# Proteins of laser-microdissected human pancreatic islets and exocrine tissue from pregnant and non-pregnant donors [1-219 of 1314]

Islets and the surrounding exocrine (mainly acinar) tissue were laser-microdissected from formalin-fixed, paraffin-embedded pancreas sections of deceased female organ donors. The donors were either in the third trimester of pregnancy or were non-pregnant women matched as closely as possible for age, ancestry and body mass index. In pregnancy, islets normally expand to meet the rising demand for insulin, and the exocrine tissue from each donor serves as a reference for how pure the islet dissections are.

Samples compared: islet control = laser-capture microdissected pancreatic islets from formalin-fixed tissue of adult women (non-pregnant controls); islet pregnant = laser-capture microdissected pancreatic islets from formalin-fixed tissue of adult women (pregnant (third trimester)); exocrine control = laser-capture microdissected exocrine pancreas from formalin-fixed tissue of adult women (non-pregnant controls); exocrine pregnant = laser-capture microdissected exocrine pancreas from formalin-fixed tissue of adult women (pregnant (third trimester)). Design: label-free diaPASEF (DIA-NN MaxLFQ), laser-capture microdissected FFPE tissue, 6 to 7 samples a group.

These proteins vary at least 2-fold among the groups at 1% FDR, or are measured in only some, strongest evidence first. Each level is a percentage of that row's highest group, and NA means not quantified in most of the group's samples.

PCSK1N (ProSAAS): islet control = 82, islet pregnant = 100, exocrine control = <1, exocrine pregnant = 1; GCG (Pro-glucagon): islet control = 99, islet pregnant = 100, exocrine control = <1, exocrine pregnant = 2; SCG5 (Neuroendocrine protein 7B2): islet control = 56, islet pregnant = 100, exocrine control = <1, exocrine pregnant = 1; CHGB (Secretogranin-1): islet control = 55, islet pregnant = 100, exocrine control = <1, exocrine pregnant = 2; SCGN (Secretagogin): islet control = 79, islet pregnant = 100, exocrine control = 1, exocrine pregnant = 2; CPE (Carboxypeptidase E): islet control = 80, islet pregnant = 100, exocrine control = 1, exocrine pregnant = 2; CHGA (Chromogranin-A): islet control = 74, islet pregnant = 100, exocrine control = 1, exocrine pregnant = 2; SCG2 (Secretogranin-2): islet control = 61, islet pregnant = 100, exocrine control = 2, exocrine pregnant = 2; TTR (Transthyretin): islet control = 74, islet pregnant = 100, exocrine control = 2, exocrine pregnant = 2; VGF (Neurosecretory protein VGF): islet control = 79, islet pregnant = 100, exocrine control = 1, exocrine pregnant = 1; UCHL1 (Ubiquitin carboxyl-terminal hydrolase isozyme L1): islet control = 86, islet pregnant = 100, exocrine control = 3, exocrine pregnant = 3; PAM (Peptidyl-glycine alpha-amidating monooxygenase): islet control = 76, islet pregnant = 100, exocrine control = 3, exocrine pregnant = 5; SST (Somatostatin): islet control = 100, islet pregnant = 70, exocrine control = 3, exocrine pregnant = 2.
PFKFB2 (6-phosphofructo-2-kinase/fructose-2,6-bisphosphatase 2): islet control = 97, islet pregnant = 100, exocrine control = 4, exocrine pregnant = 4; VWA5B2 (von Willebrand factor A domain-containing protein 5B2): islet control = 95, islet pregnant = 100, exocrine control = 5, exocrine pregnant = 5; PNLIPRP1 (Inactive pancreatic lipase-related protein 1): islet control = 6, islet pregnant = 3, exocrine control = 61, exocrine pregnant = 100; RAB3B (Ras-related protein Rab-3B): islet control = 77, islet pregnant = 100, exocrine control = 4, exocrine pregnant = 4; TIMP1 (Metalloproteinase inhibitor 1): islet control = 70, islet pregnant = 100, exocrine control = 3, exocrine pregnant = 3; CRMP1 (Dihydropyrimidinase-related protein 1): islet control = 92, islet pregnant = 100, exocrine control = 5, exocrine pregnant = 5; CTRL (Chymotrypsin-like protease CTRL-1): islet control = 5, islet pregnant = 2, exocrine control = 77, exocrine pregnant = 100; CTRC (Chymotrypsin-C): islet control = 7, islet pregnant = 3, exocrine control = 71, exocrine pregnant = 100; SCG3 (Secretogranin-3): islet control = 68, islet pregnant = 100, exocrine control = 3, exocrine pregnant = 3; CPA2 (Carboxypeptidase A2): islet control = 7, islet pregnant = 3, exocrine control = 100, exocrine pregnant = 94; GNAO1 (Guanine nucleotide-binding protein G(o) subunit alpha): islet control = 75, islet pregnant = 100, exocrine control = 7, exocrine pregnant = 5; TMEM63C (Osmosensitive cation channel TMEM63C): islet control = 100, islet pregnant = 99, exocrine control = NA, exocrine pregnant = 3; CEL (Bile salt-activated lipase): islet control = 6, islet pregnant = 3, exocrine control = 79, exocrine pregnant = 100.
ENO2 (Gamma-enolase): islet control = 100, islet pregnant = 98, exocrine control = 8, exocrine pregnant = 7; STXBP1 (Syntaxin-binding protein 1): islet control = 94, islet pregnant = 100, exocrine control = 8, exocrine pregnant = 8; RBP4 (Retinol-binding protein 4): islet control = 100, islet pregnant = 55, exocrine control = 5, exocrine pregnant = 7; ENPP2 (Autotaxin): islet control = 75, islet pregnant = 100, exocrine control = 7, exocrine pregnant = 5; PRSS1 (Serine protease 1): islet control = 6, islet pregnant = 4, exocrine control = 62, exocrine pregnant = 100; CLU (Clusterin): islet control = 58, islet pregnant = 100, exocrine control = 7, exocrine pregnant = 6; GC (Vitamin D-binding protein): islet control = 63, islet pregnant = 100, exocrine control = 6, exocrine pregnant = 5; CELA2A (Chymotrypsin-like elastase family member 2A): islet control = 4, islet pregnant = 2, exocrine control = 69, exocrine pregnant = 100; QPCT (Glutaminyl-peptide cyclotransferase): islet control = 66, islet pregnant = 100, exocrine control = 6, exocrine pregnant = 4; PTPRN2 (Receptor-type tyrosine-protein phosphatase N2): islet control = 69, islet pregnant = 100, exocrine control = 6, exocrine pregnant = 6; CPA1 (Carboxypeptidase A1): islet control = 9, islet pregnant = 5, exocrine control = 73, exocrine pregnant = 100; SLC3A2 (Amino acid transporter heavy chain SLC3A2): islet control = 93, islet pregnant = 100, exocrine control = 9, exocrine pregnant = 9; RAB3A (Ras-related protein Rab-3A): islet control = 72, islet pregnant = 100, exocrine control = 8, exocrine pregnant = 10.
KLK1 (Kallikrein-1): islet control = 7, islet pregnant = 6, exocrine control = 82, exocrine pregnant = 100; PRSS3 (Trypsin-3): islet control = 6, islet pregnant = 3, exocrine control = 88, exocrine pregnant = 100; CKMT1A (Creatine kinase U-type, mitochondrial): islet control = 81, islet pregnant = 100, exocrine control = 8, exocrine pregnant = 9; PLCXD3 (PI-PLC X domain-containing protein 3): islet control = 100, islet pregnant = 98, exocrine control = 9, exocrine pregnant = 6; PNLIP (Pancreatic triacylglycerol lipase): islet control = 4, islet pregnant = 4, exocrine control = 58, exocrine pregnant = 100; CTRB2 (Chymotrypsinogen B2): islet control = 13, islet pregnant = 5, exocrine control = 70, exocrine pregnant = 100; CELA3B (Chymotrypsin-like elastase family member 3B): islet control = 8, islet pregnant = 4, exocrine control = 58, exocrine pregnant = 100; GPD1 (Glycerol-3-phosphate dehydrogenase [NAD(+)], cytoplasmic): islet control = 85, islet pregnant = 100, exocrine control = 6, exocrine pregnant = 7; TMEM97 (Sigma intracellular receptor 2): islet control = 9, islet pregnant = 2, exocrine control = 100, exocrine pregnant = 84; AMY2B (Alpha-amylase 2B): islet control = 4, islet pregnant = 3, exocrine control = 69, exocrine pregnant = 100; PCSK1 (Neuroendocrine convertase 1): islet control = 89, islet pregnant = 100, exocrine control = 6, exocrine pregnant = 4; CELF3 (CUGBP Elav-like family member 3): islet control = 90, islet pregnant = 100, exocrine control = 12, exocrine pregnant = NA; CUZD1 (CUB and zona pellucida-like domain-containing protein 1): islet control = 7, islet pregnant = 2, exocrine control = 100, exocrine pregnant = 52.
AMY2A (Pancreatic alpha-amylase): islet control = 5, islet pregnant = 4, exocrine control = 67, exocrine pregnant = 100; INS-IGF2/INS (Insulin, isoform 2): islet control = 100, islet pregnant = 85, exocrine control = 4, exocrine pregnant = 16; ATP8A1 (Phospholipid-transporting ATPase IA): islet control = 100, islet pregnant = 96, exocrine control = 11, exocrine pregnant = 12; CPB1 (Carboxypeptidase B): islet control = 11, islet pregnant = 7, exocrine control = 72, exocrine pregnant = 100; RPH3AL (Rab effector Noc2): islet control = 58, islet pregnant = 100, exocrine control = 9, exocrine pregnant = 9; ATP9A (Probable phospholipid-transporting ATPase IIA): islet control = 80, islet pregnant = 100, exocrine control = 11, exocrine pregnant = 13; GATM (Glycine amidinotransferase, mitochondrial): islet control = 10, islet pregnant = 3, exocrine control = 100, exocrine pregnant = 92; PHGDH (D-3-phosphoglycerate dehydrogenase): islet control = 10, islet pregnant = 4, exocrine control = 100, exocrine pregnant = 95; SNTB1 (Beta-1-syntrophin): islet control = 16, islet pregnant = 6, exocrine control = 100, exocrine pregnant = 84; SERPINI2 (Serpin I2): islet control = 11, islet pregnant = 7, exocrine control = 100, exocrine pregnant = 80; RTN1 (Reticulon-1): islet control = 92, islet pregnant = 100, exocrine control = 8, exocrine pregnant = 10; NIBAN1 (Protein Niban 1): islet control = 13, islet pregnant = 6, exocrine control = 100, exocrine pregnant = 93; CLGN (Calmegin): islet control = 100, islet pregnant = 98, exocrine control = 13, exocrine pregnant = NA.
CELA3A (Chymotrypsin-like elastase family member 3A): islet control = 10, islet pregnant = 5, exocrine control = 68, exocrine pregnant = 100; REG1A (Lithostathine-1-alpha): islet control = 10, islet pregnant = 7, exocrine control = 100, exocrine pregnant = 74; PTPRN (Receptor-type tyrosine-protein phosphatase-like N): islet control = 63, islet pregnant = 100, exocrine control = 4, exocrine pregnant = 4; PRSS2 (Trypsin-2): islet control = 10, islet pregnant = 6, exocrine control = 84, exocrine pregnant = 100; GP2 (Pancreatic secretory granule membrane major glycoprotein GP2): islet control = 11, islet pregnant = 6, exocrine control = 98, exocrine pregnant = 100; P4HTM (Transmembrane prolyl 4-hydroxylase): islet control = 73, islet pregnant = 100, exocrine control = 14, exocrine pregnant = 15; CADPS (Calcium-dependent secretion activator 1): islet control = 81, islet pregnant = 100, exocrine control = 12, exocrine pregnant = 12; IQGAP2 (Ras GTPase-activating-like protein IQGAP2): islet control = 16, islet pregnant = 6, exocrine control = 100, exocrine pregnant = 84; ALDH1L2 (Mitochondrial 10-formyltetrahydrofolate dehydrogenase): islet control = 12, islet pregnant = 6, exocrine control = 100, exocrine pregnant = 95; HADH (Hydroxyacyl-coenzyme A dehydrogenase, mitochondrial): islet control = 100, islet pregnant = 61, exocrine control = 13, exocrine pregnant = 13; SYCN (Syncollin): islet control = 6, islet pregnant = 6, exocrine control = 79, exocrine pregnant = 100; REG1B (Lithostathine-1-beta): islet control = 16, islet pregnant = 4, exocrine control = 100, exocrine pregnant = 69; CELA2B (Chymotrypsin-like elastase family member 2B): islet control = 5, islet pregnant = 3, exocrine control = 100, exocrine pregnant = 91.
PRSS3P2 (Putative trypsin-6): islet control = 17, islet pregnant = 6, exocrine control = 91, exocrine pregnant = 100; SYP (Synaptophysin): islet control = 96, islet pregnant = 100, exocrine control = 10, exocrine pregnant = 9; SLC2A13 (Proton myo-inositol cotransporter): islet control = 86, islet pregnant = 100, exocrine control = 15, exocrine pregnant = 12; GNMT (Glycine N-methyltransferase): islet control = 9, islet pregnant = 4, exocrine control = 62, exocrine pregnant = 100; SLC4A4 (Electrogenic sodium bicarbonate cotransporter 1): islet control = 21, islet pregnant = 5, exocrine control = 100, exocrine pregnant = 94; RAB3C (Ras-related protein Rab-3C): islet control = 77, islet pregnant = 100, exocrine control = 11, exocrine pregnant = 12; MAP1B (Microtubule-associated protein 1B): islet control = 94, islet pregnant = 100, exocrine control = 15, exocrine pregnant = 13; ATP6V0A1 (V-type proton ATPase 116 kDa subunit a 1): islet control = 94, islet pregnant = 100, exocrine control = 16, exocrine pregnant = 14; GSTA2 (Glutathione S-transferase A2): islet control = 15, islet pregnant = 4, exocrine control = 86, exocrine pregnant = 100; ERP27 (Endoplasmic reticulum resident protein 27): islet control = 10, islet pregnant = 7, exocrine control = 100, exocrine pregnant = 92; GNG2 (Guanine nucleotide-binding protein G(I)/G(S)/G(O) subunit gamma-2): islet control = 85, islet pregnant = 100, exocrine control = 16, exocrine pregnant = 14; PCSK2 (Neuroendocrine convertase 2): islet control = 62, islet pregnant = 100, exocrine control = 4, exocrine pregnant = 3; LRRC59 (Leucine-rich repeat-containing protein 59): islet control = 13, islet pregnant = 8, exocrine control = 100, exocrine pregnant = 100.
TC2N (Tandem C2 domains nuclear protein): islet control = 19, islet pregnant = 12, exocrine control = 100, exocrine pregnant = 85; KCTD14 (BTB/POZ domain-containing protein KCTD14): islet control = 24, islet pregnant = 5, exocrine control = 83, exocrine pregnant = 100; GNAZ (Guanine nucleotide-binding protein G(z) subunit alpha): islet control = 88, islet pregnant = 100, exocrine control = 9, exocrine pregnant = 10; GIPC2 (PDZ domain-containing protein GIPC2): islet control = 16, islet pregnant = 8, exocrine control = 100, exocrine pregnant = 83; IMPA2 (Inositol monophosphatase 2): islet control = 13, islet pregnant = 7, exocrine control = 94, exocrine pregnant = 100; DMD (Dystrophin): islet control = 15, islet pregnant = 9, exocrine control = 100, exocrine pregnant = 99; NMES1 (Normal mucosa of esophagus-specific gene 1 protein): islet control = 94, islet pregnant = 100, exocrine control = 15, exocrine pregnant = 10; CD99 (CD99 antigen): islet control = 43, islet pregnant = 100, exocrine control = 10, exocrine pregnant = 16; PLTP (Phospholipid transfer protein): islet control = 18, islet pregnant = 14, exocrine control = 100, exocrine pregnant = 86; ACSS1 (Acetyl-coenzyme A synthetase 2-like, mitochondrial): islet control = 19, islet pregnant = 8, exocrine control = 90, exocrine pregnant = 100; ARVCF (Splicing regulator ARVCF): islet control = 78, islet pregnant = 100, exocrine control = 14, exocrine pregnant = 17; ABCC8 (ATP-binding cassette sub-family C member 8): islet control = 100, islet pregnant = 97, exocrine control = 12, exocrine pregnant = 16; RARRES2 (Retinoic acid receptor responder protein 2): islet control = 10, islet pregnant = 12, exocrine control = 67, exocrine pregnant = 100.
PLCB4 (1-phosphatidylinositol 4,5-bisphosphate phosphodiesterase beta-4): islet control = 78, islet pregnant = 100, exocrine control = 15, exocrine pregnant = 12; ATP6AP2 (Renin receptor): islet control = 72, islet pregnant = 100, exocrine control = 16, exocrine pregnant = 17; ITFG1 (T-cell immunomodulatory protein): islet control = 85, islet pregnant = 100, exocrine control = 17, exocrine pregnant = 20; AKR7A3 (Aldo-keto reductase family 7 member A3): islet control = 7, islet pregnant = 7, exocrine control = 89, exocrine pregnant = 100; PPP1R1A (Protein phosphatase 1 regulatory subunit 1A): islet control = 100, islet pregnant = 66, exocrine control = 6, exocrine pregnant = NA; RHBDD2 (Rhomboid domain-containing protein 2): islet control = 82, islet pregnant = 100, exocrine control = 17, exocrine pregnant = 17; TPST2 (Protein-tyrosine sulfotransferase 2): islet control = 19, islet pregnant = 4, exocrine control = 78, exocrine pregnant = 100; CTH (Cystathionine gamma-lyase): islet control = 20, islet pregnant = 9, exocrine control = 100, exocrine pregnant = 94; MGST1 (Microsomal glutathione S-transferase 1): islet control = 17, islet pregnant = 12, exocrine control = 98, exocrine pregnant = 100; GDAP1 (Ganglioside-induced differentiation-associated protein 1): islet control = 96, islet pregnant = 100, exocrine control = 21, exocrine pregnant = 20; PFN2 (Profilin-2): islet control = 88, islet pregnant = 100, exocrine control = 19, exocrine pregnant = 20; ANPEP (Aminopeptidase N): islet control = 15, islet pregnant = 9, exocrine control = 69, exocrine pregnant = 100; SPINK1 (Serine protease inhibitor Kazal-type 1): islet control = 19, islet pregnant = 10, exocrine control = 98, exocrine pregnant = 100.
GALK1 (Galactokinase): islet control = 22, islet pregnant = 14, exocrine control = 100, exocrine pregnant = 93; FAT3 (Protocadherin Fat 3): islet control = 27, islet pregnant = 16, exocrine control = 100, exocrine pregnant = 100; SORL1 (Sortilin-related receptor): islet control = 78, islet pregnant = 100, exocrine control = 16, exocrine pregnant = 16; LGALS3BP (Galectin-3-binding protein): islet control = 83, islet pregnant = 100, exocrine control = 16, exocrine pregnant = 15; CTSZ (Cathepsin Z): islet control = 37, islet pregnant = 100, exocrine control = 14, exocrine pregnant = 14; CNTN1 (Contactin-1): islet control = 82, islet pregnant = 100, exocrine control = 20, exocrine pregnant = 12; ATP2A3 (Sarcoplasmic/endoplasmic reticulum calcium ATPase 3): islet control = 100, islet pregnant = 66, exocrine control = 20, exocrine pregnant = 15; VAT1L (Synaptic vesicle membrane protein VAT-1 homolog-like): islet control = 100, islet pregnant = 90, exocrine control = 11, exocrine pregnant = 14; AMPD2 (AMP deaminase 2): islet control = 93, islet pregnant = 100, exocrine control = 21, exocrine pregnant = 22; TMEM163 (Transmembrane protein 163): islet control = 52, islet pregnant = 100, exocrine control = 16, exocrine pregnant = 17; NOVA2 (RNA-binding protein Nova-2): islet control = 91, islet pregnant = 100, exocrine control = 18, exocrine pregnant = 17; SEZ6L2 (Seizure 6-like protein 2): islet control = 94, islet pregnant = 100, exocrine control = 16, exocrine pregnant = 19; FAM169A (Soluble lamin-associated protein of 75 kDa): islet control = 74, islet pregnant = 100, exocrine control = 17, exocrine pregnant = 20.
ACLY (ATP-citrate synthase): islet control = 100, islet pregnant = 69, exocrine control = 24, exocrine pregnant = 19; PBLD (Phenazine biosynthesis-like domain-containing protein): islet control = 17, islet pregnant = 12, exocrine control = 100, exocrine pregnant = 71; PLD3 (5'-3' exonuclease PLD3): islet control = 71, islet pregnant = 100, exocrine control = 16, exocrine pregnant = 18; AOX1 (Aldehyde oxidase): islet control = 17, islet pregnant = 11, exocrine control = 100, exocrine pregnant = 80; PSAT1 (Phosphoserine aminotransferase): islet control = 13, islet pregnant = 10, exocrine control = 87, exocrine pregnant = 100; PFKM (ATP-dependent 6-phosphofructokinase, muscle type): islet control = 97, islet pregnant = 100, exocrine control = 23, exocrine pregnant = 20; ENTPD3 (Ectonucleoside triphosphate diphosphohydrolase 3): islet control = 100, islet pregnant = 86, exocrine control = 20, exocrine pregnant = 20; ATP6AP1 (V-type proton ATPase subunit S1): islet control = 86, islet pregnant = 100, exocrine control = 21, exocrine pregnant = 21; ITPRID2 (Protein ITPRID2): islet control = 24, islet pregnant = 19, exocrine control = 100, exocrine pregnant = 92; GNPNAT1 (Glucosamine 6-phosphate N-acetyltransferase): islet control = 15, islet pregnant = 15, exocrine control = 95, exocrine pregnant = 100; NENF (Neudesin): islet control = 75, islet pregnant = 100, exocrine control = 21, exocrine pregnant = 20; RRBP1 (Ribosome-binding protein 1): islet control = 20, islet pregnant = 14, exocrine control = 95, exocrine pregnant = 100; DPEP1 (Dipeptidase 1): islet control = 11, islet pregnant = 13, exocrine control = 100, exocrine pregnant = 97.
TBL2 (Transducin beta-like protein 2): islet control = 18, islet pregnant = 14, exocrine control = 83, exocrine pregnant = 100; KLC2 (Kinesin light chain 2): islet control = 92, islet pregnant = 100, exocrine control = 22, exocrine pregnant = 23; MAP1A (Microtubule-associated protein 1A): islet control = 86, islet pregnant = 100, exocrine control = 22, exocrine pregnant = 17; MXRA7 (Matrix-remodeling-associated protein 7): islet control = 100, islet pregnant = 90, exocrine control = 20, exocrine pregnant = 22; TAGLN3 (Transgelin-3): islet control = 88, islet pregnant = 100, exocrine control = 16, exocrine pregnant = 18; AMPH (Amphiphysin): islet control = 100, islet pregnant = 91, exocrine control = 26, exocrine pregnant = 14; NT5DC3 (5'-nucleotidase domain-containing protein 3): islet control = 73, islet pregnant = 100, exocrine control = 20, exocrine pregnant = 20; RAB26 (Ras-related protein Rab-26): islet control = 76, islet pregnant = 100, exocrine control = 16, exocrine pregnant = 14; CRACR2B (EF-hand calcium-binding domain-containing protein 4A): islet control = 16, islet pregnant = 11, exocrine control = 96, exocrine pregnant = 100; ARL15 (ADP-ribosylation factor-like protein 15): islet control = 76, islet pregnant = 100, exocrine control = 23, exocrine pregnant = 21; PRUNE1 (Exopolyphosphatase PRUNE1): islet control = 98, islet pregnant = 100, exocrine control = 25, exocrine pregnant = 30; LDHB (L-lactate dehydrogenase B chain): islet control = 21, islet pregnant = 15, exocrine control = 100, exocrine pregnant = 97; EPB41L3 (Band 4.1-like protein 3): islet control = 83, islet pregnant = 100, exocrine control = 20, exocrine pregnant = 22.
NOL3 (Nucleolar protein 3): islet control = 92, islet pregnant = 100, exocrine control = 26, exocrine pregnant = 27; CASR (Extracellular calcium-sensing receptor): islet control = 100, islet pregnant = 87, exocrine control = 17, exocrine pregnant = 17; GAMT (Guanidinoacetate N-methyltransferase): islet control = 23, islet pregnant = 15, exocrine control = 100, exocrine pregnant = 74; CKB (Creatine kinase B-type): islet control = 41, islet pregnant = 100, exocrine control = 24, exocrine pregnant = 17; STX3 (Syntaxin-3): islet control = 87, islet pregnant = 100, exocrine control = 23, exocrine pregnant = 21; NISCH (Nischarin): islet control = 96, islet pregnant = 100, exocrine control = 25, exocrine pregnant = 25; CPA5 (Carboxypeptidase A5): islet control = NA, islet pregnant = 8, exocrine control = 60, exocrine pregnant = 100; CA2 (Carbonic anhydrase 2): islet control = 25, islet pregnant = 14, exocrine control = 100, exocrine pregnant = 74; OCRL (Inositol polyphosphate 5-phosphatase OCRL): islet control = 76, islet pregnant = 100, exocrine control = 23, exocrine pregnant = 24; NADK2 (NAD kinase 2, mitochondrial): islet control = 27, islet pregnant = 20, exocrine control = 93, exocrine pregnant = 100; CMIP (C-Maf-inducing protein): islet control = 85, islet pregnant = 100, exocrine control = 24, exocrine pregnant = 23; ANXA4 (Annexin A4): islet control = 29, islet pregnant = 12, exocrine control = 100, exocrine pregnant = 87; LAD1 (Ladinin-1): islet control = 30, islet pregnant = 17, exocrine control = 100, exocrine pregnant = 79.
YBX3 (Y-box-binding protein 3): islet control = 14, islet pregnant = 11, exocrine control = 100, exocrine pregnant = 87; SARM1 (NAD(+) hydrolase SARM1): islet control = 100, islet pregnant = 88, exocrine control = 25, exocrine pregnant = 26; CAND2 (Cullin-associated NEDD8-dissociated protein 2): islet control = 72, islet pregnant = 100, exocrine control = 20, exocrine pregnant = 22; OXCT1 (Succinyl-CoA:3-ketoacid coenzyme A transferase 1, mitochondrial): islet control = 100, islet pregnant = 99, exocrine control = 26, exocrine pregnant = 24; REEP6 (Receptor expression-enhancing protein 6): islet control = 36, islet pregnant = 15, exocrine control = 100, exocrine pregnant = 98; IDH2 (Isocitrate dehydrogenase [NADP], mitochondrial): islet control = 27, islet pregnant = 18, exocrine control = 100, exocrine pregnant = 96; CST3 (Cystatin-C): islet control = 46, islet pregnant = 100, exocrine control = 16, exocrine pregnant = 20; OTULINL (Inactive ubiquitin thioesterase OTULINL): islet control = 99, islet pregnant = 100, exocrine control = 24, exocrine pregnant = 24; LYSMD2 (LysM and putative peptidoglycan-binding domain-containing protein 2): islet control = 100, islet pregnant = 99, exocrine control = 24, exocrine pregnant = 25; TPP1 (Tripeptidyl-peptidase 1): islet control = 76, islet pregnant = 100, exocrine control = 25, exocrine pregnant = 23; ABCA2 (ATP-binding cassette sub-family A member 2): islet control = 76, islet pregnant = 100, exocrine control = 15, exocrine pregnant = NA; WFS1 (Wolframin): islet control = 100, islet pregnant = 95, exocrine control = 27, exocrine pregnant = 25; ATP6V0D1 (V-type proton ATPase subunit d 1): islet control = 100, islet pregnant = 99, exocrine control = 26, exocrine pregnant = 24.
BCL2L15 (Bcl-2-like protein 15): islet control = 30, islet pregnant = 14, exocrine control = 96, exocrine pregnant = 100; TPPP3 (Tubulin polymerization-promoting protein family member 3): islet control = 100, islet pregnant = 68, exocrine control = 26, exocrine pregnant = 22; KLHL42 (Kelch-like protein 42): islet control = 89, islet pregnant = 100, exocrine control = 27, exocrine pregnant = 28; CYB5A (Cytochrome b5): islet control = 23, islet pregnant = 16, exocrine control = 100, exocrine pregnant = 92; RANBP6 (Ran-binding protein 6): islet control = 95, islet pregnant = 100, exocrine control = 29, exocrine pregnant = 28; SLC4A10 (Sodium-driven chloride bicarbonate exchanger): islet control = 89, islet pregnant = 100, exocrine control = 7, exocrine pregnant = NA; TST (Thiosulfate sulfurtransferase): islet control = 25, islet pregnant = 16, exocrine control = 90, exocrine pregnant = 100; MUC13 (Mucin-13): islet control = 53, islet pregnant = 100, exocrine control = 13, exocrine pregnant = NA; SGSM1 (Small G protein signaling modulator 1): islet control = 100, islet pregnant = 93, exocrine control = 24, exocrine pregnant = 24; DMXL2 (DmX-like protein 2): islet control = 87, islet pregnant = 100, exocrine control = 25, exocrine pregnant = 24; S100A10 (Protein S100-A10): islet control = 26, islet pregnant = 15, exocrine control = 100, exocrine pregnant = 61; MAPRE3 (Microtubule-associated protein RP/EB family member 3): islet control = 100, islet pregnant = 99, exocrine control = 27, exocrine pregnant = 27; CPVL (Probable serine carboxypeptidase CPVL): islet control = 21, islet pregnant = 20, exocrine control = 92, exocrine pregnant = 100.
TMEM214 (Transmembrane protein 214): islet control = 24, islet pregnant = 18, exocrine control = 100, exocrine pregnant = 90; HABP4 (Intracellular hyaluronan-binding protein 4): islet control = 100, islet pregnant = 93, exocrine control = 26, exocrine pregnant = 23; PDCD4 (Programmed cell death protein 4): islet control = 20, islet pregnant = 16, exocrine control = 99, exocrine pregnant = 100; AZGP1 (Zinc-alpha-2-glycoprotein): islet control = 20, islet pregnant = 24, exocrine control = 90, exocrine pregnant = 100; PLLP (Plasmolipin): islet control = 24, islet pregnant = 16, exocrine control = 79, exocrine pregnant = 100; GNAI1 (Guanine nucleotide-binding protein G(i) subunit alpha-1): islet control = 88, islet pregnant = 100, exocrine control = 28, exocrine pregnant = 22; NAT14 (Probable N-acetyltransferase 14): islet control = 88, islet pregnant = 100, exocrine control = 23, exocrine pregnant = 28; OGDHL (2-oxoglutarate dehydrogenase-like, mitochondrial): islet control = 78, islet pregnant = 100, exocrine control = 18, exocrine pregnant = 24; FGL1 (Fibrinogen-like protein 1): islet control = 19, islet pregnant = 9, exocrine control = 100, exocrine pregnant = 25; WDR54 (WD repeat-containing protein 54): islet control = 89, islet pregnant = 100, exocrine control = 25, exocrine pregnant = 24; TMED6 (Transmembrane emp24 domain-containing protein 6): islet control = 21, islet pregnant = 17, exocrine control = 100, exocrine pregnant = 97; TUBB4A (Tubulin beta-4A chain): islet control = 26, islet pregnant = 17, exocrine control = 100, exocrine pregnant = 80; ALG5 (Dolichyl-phosphate beta-glucosyltransferase): islet control = 25, islet pregnant = 22, exocrine control = 86, exocrine pregnant = 100.
ABHD16A (Phosphatidylserine lipase ABHD16A): islet control = 82, islet pregnant = 100, exocrine control = 26, exocrine pregnant = 28; EPM2AIP1 (EPM2A-interacting protein 1): islet control = 92, islet pregnant = 100, exocrine control = 26, exocrine pregnant = 28; SLC25A12 (Electrogenic aspartate/glutamate antiporter SLC25A12, mitochondrial): islet control = 100, islet pregnant = 95, exocrine control = 26, exocrine pregnant = 25; LOXL4 (Lysyl oxidase homolog 4): islet control = 71, islet pregnant = 100, exocrine control = 11, exocrine pregnant = 14; CERS6 (Ceramide synthase 6): islet control = 100, islet pregnant = 92, exocrine control = 33, exocrine pregnant = 28; IGFBP5 (Insulin-like growth factor-binding protein 5): islet control = 55, islet pregnant = 100, exocrine control = 15, exocrine pregnant = 13; PHYHD1 (Phytanoyl-CoA dioxygenase domain-containing protein 1): islet control = 23, islet pregnant = 15, exocrine control = 79, exocrine pregnant = 100; B3GAT3 (Galactosylgalactosylxylosylprotein 3-beta-glucuronosyltransferase 3): islet control = 77, islet pregnant = 100, exocrine control = 26, exocrine pregnant = 28; STXBP5 (Syntaxin-binding protein 5): islet control = 86, islet pregnant = 100, exocrine control = 28, exocrine pregnant = 27; PDIA2 (Protein disulfide-isomerase A2): islet control = 12, islet pregnant = 9, exocrine control = 80, exocrine pregnant = 100; KRTCAP2 (Dolichyl-diphosphooligosaccharide--protein glycosyltransferase subunit KCP2): islet control = 23, islet pregnant = 21, exocrine control = 100, exocrine pregnant = 99.

Secretory-granule and prohormone-processing proteins of endocrine cells, such as ProSAAS, chromogranins A and B, secretogranins, neuroendocrine protein 7B2 and carboxypeptidase E, sit near the top in both islet groups, together with pro-glucagon and somatostatin. Digestive enzymes such as chymotrypsin C, CTRL-1, carboxypeptidases A2 and A5, bile salt-activated lipase and serine protease 1 peak in the exocrine groups. The islet samples still carry low levels of these enzymes, consistent with a small amount of neighbouring acinar tissue in the dissections, and pregnant and non-pregnant tissue differ far less than islets differ from exocrine tissue.